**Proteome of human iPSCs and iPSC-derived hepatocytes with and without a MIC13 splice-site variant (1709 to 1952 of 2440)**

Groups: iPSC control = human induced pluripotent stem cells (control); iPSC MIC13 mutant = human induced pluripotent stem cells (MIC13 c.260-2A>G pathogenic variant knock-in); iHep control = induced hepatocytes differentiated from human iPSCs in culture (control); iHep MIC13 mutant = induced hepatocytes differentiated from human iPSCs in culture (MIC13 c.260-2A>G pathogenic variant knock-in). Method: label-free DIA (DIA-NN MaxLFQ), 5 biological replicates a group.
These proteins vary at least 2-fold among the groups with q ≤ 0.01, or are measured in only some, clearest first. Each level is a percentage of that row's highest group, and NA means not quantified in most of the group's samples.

gene,protein_name,iPSC control,iPSC MIC13 mutant,iHep control,iHep MIC13 mutant
GSDME,Gasdermin-E,33,45,68,100
SS18,Protein SSXT,100,96,37,49
RPS14,Small ribosomal subunit protein uS11,100,98,47,53
RPL14,Large ribosomal subunit protein eL14,87,100,52,47
SLC35B2,Adenosine 3'-phospho 5'-phosphosulfate transporter 1,29,49,93,100
OSBP,Oxysterol-binding protein 1,52,50,100,100
QRSL1,"Glutamyl-tRNA(Gln) amidotransferase subunit A, mitochondrial",100,74,53,46
SMYD5,Protein-lysine N-trimethyltransferase SMYD5,75,100,NA,31
TRAF2,TNF receptor-associated factor 2,82,100,44,49
ZMYM3,Zinc finger MYM-type protein 3,80,100,37,58
FHL3,Four and a half LIM domains protein 3,100,77,43,45
YIPF4,Protein YIPF4,51,48,100,83
SLC25A46,Mitochondrial outer membrane protein SLC25A46,54,38,91,100
TRAFD1,TRAF-type zinc finger domain-containing protein 1,82,100,49,45
IQSEC2,IQ motif and SEC7 domain-containing protein 2,100,60,40,32
GOLM2,Protein GOLM2,56,50,90,100
TBC1D23,TBC1 domain family member 23,60,47,100,92
FIS1,Mitochondrial fission 1 protein,53,46,100,98
FNDC3B,Fibronectin type III domain-containing protein 3B,57,42,100,91
GPRIN1,G protein-regulated inducer of neurite outgrowth 1,90,100,NA,38
DUSP3,Dual specificity protein phosphatase 3,43,57,85,100
STAG2,Cohesin subunit SA-2,100,80,51,49
JARID2,Protein Jumonji,100,58,NA,NA
RAB11FIP4,Rab11 family-interacting protein 4,55,47,100,93
KDM2A,Lysine-specific demethylase 2A,100,74,NA,33
MORF4L1,Mortality factor 4-like protein 1,99,100,41,37
CREBBP,CREB-binding protein,79,100,41,51
BOD1L1,Biorientation of chromosomes in cell division protein 1-like 1,83,100,47,58
POLR2H,"DNA-directed RNA polymerases I, II, and III subunit RPABC3",100,100,47,52
PKD2,Polycystin-2,100,98,NA,33
PNPLA8,Calcium-independent phospholipase A2-gamma,40,NA,100,87
POLR2L,"DNA-directed RNA polymerases I, II, and III subunit RPABC5",96,100,47,51
DHPS,Deoxyhypusine synthase,79,100,40,40
TGOLN2,Trans-Golgi network integral membrane protein 2,42,38,100,92
TBC1D22B,TBC1 domain family member 22B,64,100,32,33
RNF167,E3 ubiquitin-protein ligase RNF167,100,92,50,44
YTHDF2,YTH domain-containing family protein 2,100,90,45,52
MME,Neprilysin,100,39,NA,32
UQCRQ,Cytochrome b-c1 complex subunit 8,62,45,100,98
VTI1A,Vesicle transport through interaction with t-SNAREs homolog 1A,57,48,100,96
GAP43,Neuromodulin,100,32,NA,NA
GFUS,GDP-L-fucose synthase,80,100,46,47
AP1G2,AP-1 complex subunit gamma-like 2,55,46,96,100
ARID1A,AT-rich interactive domain-containing protein 1A,83,100,47,60
FARS2,"Phenylalanine--tRNA ligase, mitochondrial",100,77,40,43
TOMM20,Mitochondrial import receptor subunit TOM20 homolog,100,24,25,NA
BNIP3L,BCL2/adenovirus E1B 19 kDa protein-interacting protein 3-like,47,45,70,100
NDUFA9,"NADH dehydrogenase [ubiquinone] 1 alpha subcomplex subunit 9, mitochondrial",70,48,100,92
ZCCHC3,Zinc finger CCHC domain-containing protein 3,73,100,47,59
SPART,Spartin,100,90,48,64
BTAF1,TATA-binding protein-associated factor 172,81,100,48,42
CERS2,Ceramide synthase 2,53,44,100,92
GNAI1,Guanine nucleotide-binding protein G(i) subunit alpha-1,98,73,42,100
AGL,Glycogen debranching enzyme,43,60,100,80
UBXN1,UBX domain-containing protein 1,85,100,55,50
SPRYD4,SPRY domain-containing protein 4,100,83,48,46
FBLIM1,Filamin-binding LIM protein 1,100,81,77,49
ADNP,Activity-dependent neuroprotector homeobox protein,91,100,50,60
PRKCD,Protein kinase C delta type,73,44,87,100
SHPRH,E3 ubiquitin-protein ligase SHPRH,100,65,NA,36
UBA2,SUMO-activating enzyme subunit 2,74,100,49,47
UBE2N,Ubiquitin-conjugating enzyme E2 N,79,100,46,53
DCAF1,DDB1- and CUL4-associated factor 1,90,100,46,43
SGMS1,Phosphatidylcholine:ceramide cholinephosphotransferase 1,46,40,100,77
BANF1,Barrier-to-autointegration factor,49,100,38,33
PACS1,Phosphofurin acidic cluster sorting protein 1,37,51,100,78
CD63,CD63 antigen,53,43,87,100
TBC1D20,TBC1 domain family member 20,49,50,99,100
ATP1B3,Sodium/potassium-transporting ATPase subunit beta-3,100,83,44,46
OSBPL1A,Oxysterol-binding protein-related protein 1,73,100,43,42
ARSK,Arylsulfatase K,41,37,82,100
TACC2,Transforming acidic coiled-coil-containing protein 2,100,95,63,41
MYL3,Myosin light chain 3,40,51,96,100
PARG,Poly(ADP-ribose) glycohydrolase,81,100,39,36
NUDCD1,NudC domain-containing protein 1,72,100,57,49
ANKRD28,Serine/threonine-protein phosphatase 6 regulatory ankyrin repeat subunit A,96,100,46,49
SYT2,Synaptotagmin-2,100,66,44,51
MARVELD2,MARVEL domain-containing protein 2,54,47,96,100
RPS3A,Small ribosomal subunit protein eS1,87,100,48,54
GRK6,G protein-coupled receptor kinase 6,100,85,47,46
ZNF768,Zinc finger protein 768,92,100,44,57
PPP1R9B,Neurabin-2,29,30,56,100
HLA-B,"HLA class I histocompatibility antigen, B alpha chain",41,44,100,69
GATB,"Glutamyl-tRNA(Gln) amidotransferase subunit B, mitochondrial",100,84,47,51
SLC30A1,Proton-coupled zinc antiporter SLC30A1,56,47,95,100
TNS3,Tensin-3,61,47,100,96
UTP25,U3 small nucleolar RNA-associated protein 25 homolog,100,89,51,44
DDX10,Probable ATP-dependent RNA helicase DDX10,100,87,55,45
BLVRB,Flavin reductase (NADPH),42,69,90,100
COMMD8,COMM domain-containing protein 8,40,63,96,100
KCT2,Keratinocyte-associated transmembrane protein 2,46,48,100,92
CRYBG2,Beta/gamma crystallin domain-containing protein 2,34,NA,100,50
NPM1,Nucleophosmin,100,88,44,48
SARM1,NAD(+) hydrolase SARM1,42,86,100,92
CRCP,DNA-directed RNA polymerase III subunit RPC9,100,94,NA,36
TRMT6,tRNA (adenine(58)-N(1))-methyltransferase non-catalytic subunit TRM6,82,100,44,44
CA2,Carbonic anhydrase 2,45,NA,100,93
MIPOL1,Mirror-image polydactyly gene 1 protein,100,93,35,47
SPECC1,Cytospin-B,69,48,100,92
PCNP,PEST proteolytic signal-containing nuclear protein,76,100,51,47
WNK3,Serine/threonine-protein kinase WNK3,45,49,100,77
ITSN2,Intersectin-2,69,43,95,100
NEU3,Sialidase-3,NA,44,97,100
NECTIN2,Nectin-2,63,48,100,89
CACNA2D1,Voltage-dependent calcium channel subunit alpha-2/delta-1,100,71,NA,46
PPP1R12C,Protein phosphatase 1 regulatory subunit 12C,45,49,95,100
PROCR,Endothelial protein C receptor,87,47,100,58
RALY,RNA-binding protein Raly,45,44,100,86
CEP44,Centrosomal protein of 44 kDa,100,92,43,42
DNAJB12,DnaJ homolog subfamily B member 12,100,82,56,49
ZNF330,Zinc finger protein 330,88,100,44,49
USP5,Ubiquitin carboxyl-terminal hydrolase 5,63,100,48,47
IDH3A,"Isocitrate dehydrogenase [NAD] subunit alpha, mitochondrial",61,46,100,83
ZNF195,Zinc finger protein 195,100,98,NA,43
GSTM2,Glutathione S-transferase Mu 2,31,42,61,100
NFYC,Nuclear transcription factor Y subunit gamma,84,100,39,NA
GFM2,"Ribosome-releasing factor 2, mitochondrial",53,50,100,97
PRORP,Mitochondrial ribonuclease P catalytic subunit,100,74,58,50
AAMP,Angio-associated migratory cell protein,87,100,55,49
TM9SF2,Transmembrane 9 superfamily member 2,61,48,100,96
SETD2,Histone-lysine N-methyltransferase SETD2,100,86,47,54
TRIM37,E3 ubiquitin-protein ligase TRIM37,86,100,37,37
ZNF614,Zinc finger protein 614,100,87,34,75
ZNF552,Zinc finger protein 552,100,79,49,44
RDH11,Retinol dehydrogenase 11,100,88,48,52
CXADR,Coxsackievirus and adenovirus receptor,100,69,45,48
C1D,Nuclear nucleic acid-binding protein C1D,100,97,44,56
ERLIN1,Erlin-1,63,49,89,100
CEP170B,Centrosomal protein of 170 kDa protein B,44,45,100,81
ZNF331,Zinc finger protein 331,100,86,43,43
GDAP1,Ganglioside-induced differentiation-associated protein 1,99,100,44,NA
CTNNA2,Catenin alpha-2,46,40,100,89
STK3,Serine/threonine-protein kinase 3,49,58,100,91
MKLN1,Muskelin,82,100,49,44
RPS2,Small ribosomal subunit protein uS5,82,100,44,47
RUFY1,RUN and FYVE domain-containing protein 1,50,60,100,93
PALM,Paralemmin-1,45,37,72,100
FAU,Ubiquitin-like FUBI-ribosomal protein eS30 fusion protein,89,100,49,49
KMT2B,Histone-lysine N-methyltransferase 2B,100,86,44,44
GDF3,Growth/differentiation factor 3,100,42,NA,NA
ZNF823,Zinc finger protein 823,NA,34,100,69
RPL21,Large ribosomal subunit protein eL21,81,100,50,47
POGLUT1,Protein O-glucosyltransferase 1,100,78,43,58
FAM91A1,Protein FAM91A1,NA,45,91,100
GATAD1,GATA zinc finger domain-containing protein 1,99,100,NA,43
F2RL1,Proteinase-activated receptor 2,38,NA,100,71
PRPS2,Ribose-phosphate pyrophosphokinase 2,100,92,45,45
PGS1,"CDP-diacylglycerol--glycerol-3-phosphate 3-phosphatidyltransferase, mitochondrial",44,57,100,82
ZNF24,Zinc finger protein 24,100,95,49,48
MBOAT7,Membrane-bound acylglycerophosphatidylinositol O-acyltransferase MBOAT7,34,31,88,100
ZKSCAN4,Zinc finger protein with KRAB and SCAN domains 4,100,99,NA,27
MYL6,Myosin light polypeptide 6,40,63,97,100
RPA2,Replication protein A 32 kDa subunit,79,100,42,58
ICMT,Protein-S-isoprenylcysteine O-methyltransferase,100,86,50,45
ZC3H4,Zinc finger CCCH domain-containing protein 4,100,97,46,48
CLTA,Clathrin light chain A,51,46,100,89
KRIT1,Krev interaction trapped protein 1,45,42,78,100
RPL6,Large ribosomal subunit protein eL6,88,100,55,49
TM9SF3,Transmembrane 9 superfamily member 3,51,48,100,94
UIMC1,BRCA1-A complex subunit RAP80,82,100,49,49
RER1,Protein RER1,57,47,100,92
FHL2,Four and a half LIM domains protein 2,100,93,57,45
SEMA4B,Semaphorin-4B,100,89,48,59
NOL8,Nucleolar protein 8,100,98,34,54
SCO1,"Protein SCO1 homolog, mitochondrial",70,44,100,75
DUS2,tRNA-dihydrouridine(20) synthase [NAD(P)+]-like,87,100,45,39
ARHGEF2,Rho guanine nucleotide exchange factor 2,86,100,59,49
TBCB,Tubulin-folding cofactor B,66,100,48,50
DGCR8,Microprocessor complex subunit DGCR8,100,99,56,47
ELP1,Elongator complex protein 1,67,100,46,54
CLK2,Dual specificity protein kinase CLK2,100,66,55,41
FPGS,"Folylpolyglutamate synthase, mitochondrial",100,91,45,NA
LRRC8D,Volume-regulated anion channel subunit LRRC8D,51,48,100,87
CISD1,CDGSH iron-sulfur domain-containing protein 1,54,45,92,100
NCL,Nucleolin,100,92,47,57
OXTR,Oxytocin receptor,NA,NA,100,39
PPP2R5A,Serine/threonine-protein phosphatase 2A 56 kDa regulatory subunit alpha isoform,58,46,97,100
ZFAND2B,AN1-type zinc finger protein 2B,46,39,100,91
NVL,Nuclear valosin-containing protein-like,100,73,37,38
METTL17,"Ribosome assembly protein METTL17, mitochondrial",100,77,58,46
ANKMY2,Ankyrin repeat and MYND domain-containing protein 2,34,60,61,100
EPS15,Epidermal growth factor receptor substrate 15,49,49,100,99
STK38L,Serine/threonine-protein kinase 38-like,97,100,46,39
UQCRH,"Cytochrome b-c1 complex subunit 6, mitochondrial",56,46,100,84
UBA52,Ubiquitin-ribosomal protein eL40 fusion protein,68,100,47,34
SNX7,Sorting nexin-7,39,64,98,100
PDE4DIP,Myomegalin,44,50,100,94
CDC16,Cell division cycle protein 16 homolog,94,100,46,48
TBC1D4,TBC1 domain family member 4,77,100,44,44
PTPA,Serine/threonine-protein phosphatase 2A activator,60,100,45,63
UTP4,U3 small nucleolar RNA-associated protein 4 homolog,100,91,47,NA
DUSP11,RNA/RNP complex-1-interacting phosphatase,100,86,NA,46
CIAPIN1,Anamorsin,76,100,49,43
POP4,Ribonuclease P protein subunit p29,100,89,49,56
PLA2G15,Lysosomal phospholipase A and acyltransferase,48,57,88,100
UBL7,Ubiquitin-like protein 7,91,100,NA,38
SAP30BP,SAP30-binding protein,98,100,53,45
ATP5F1D,"ATP synthase F(1) complex subunit delta, mitochondrial",18,36,80,100
BORCS6,BLOC-1-related complex subunit 6,56,47,100,81
HSPA5,Endoplasmic reticulum chaperone BiP,54,48,84,100
HINT3,Adenosine 5'-monophosphoramidase HINT3,47,58,88,100
ZNF593,Zinc finger protein 593,99,100,42,44
RPP38,Ribonuclease P protein subunit p38,100,95,43,47
KCTD5,BTB/POZ domain-containing protein KCTD5,96,100,59,44
PHACTR4,Phosphatase and actin regulator 4,99,100,52,50
RXRB,Retinoic acid receptor RXR-beta,100,92,49,46
DTNB,Dystrobrevin beta,48,53,100,94
CHST13,Carbohydrate sulfotransferase 13,61,48,79,100
EHMT2,Histone-lysine N-methyltransferase EHMT2,100,89,NA,42
ATP9B,Probable phospholipid-transporting ATPase IIB,63,48,100,92
TUBB4B,Tubulin beta-4B chain,64,100,49,54
NUCB2,Nucleobindin-2,45,48,59,100
MTM1,Myotubularin,55,42,100,100
FAM83B,Protein FAM83B,57,46,100,66
SMG7,Nonsense-mediated mRNA decay factor SMG7,100,100,43,44
DDX56,Probable ATP-dependent RNA helicase DDX56,100,90,51,40
ARHGEF5,Rho guanine nucleotide exchange factor 5,93,100,51,46
PPIG,Peptidyl-prolyl cis-trans isomerase G,64,50,100,99
TRAM2,Translocating chain-associated membrane protein 2,44,45,100,85
ITGA1,Integrin alpha-1,59,49,96,100
MID1,E3 ubiquitin-protein ligase Midline-1,100,99,66,45
INA,Alpha-internexin,100,46,45,68
TRMT61A,tRNA (adenine(58)-N(1))-methyltransferase catalytic subunit TRMT61A,91,100,47,50
CCDC50,Coiled-coil domain-containing protein 50,39,NA,100,85
ATG5,Autophagy protein 5,44,50,99,100
ING1,Inhibitor of growth protein 1,100,92,50,49
TPD52,Tumor protein D52,61,49,100,89
PKP3,Plakophilin-3,36,NA,100,NA
BCS1L,Mitochondrial chaperone BCS1,60,46,88,100
RPL37A,Large ribosomal subunit protein eL43,71,100,50,47
RPL30,Large ribosomal subunit protein eL30,92,100,54,49
YBX2,Y-box-binding protein 2,34,36,100,39
ARF6,ADP-ribosylation factor 6,58,48,80,100
DENND4C,DENN domain-containing protein 4C,50,50,100,100
FAM162A,Protein FAM162A,56,45,96,100
VAMP2,Vesicle-associated membrane protein 2,50,47,88,100
TIMM8B,Mitochondrial import inner membrane translocase subunit Tim8 B,95,100,34,25
SLC25A4,ADP/ATP translocase 1,61,49,100,97
KIAA1143,Uncharacterized protein KIAA1143,83,100,NA,26
MED16,Mediator of RNA polymerase II transcription subunit 16,100,92,48,59
BPTF,Nucleosome-remodeling factor subunit BPTF,100,89,40,68
NSRP1,Nuclear speckle splicing regulatory protein 1,100,97,47,46
DENND6A,Protein DENND6A,NA,40,80,100
ATG13,Autophagy-related protein 13,85,100,44,47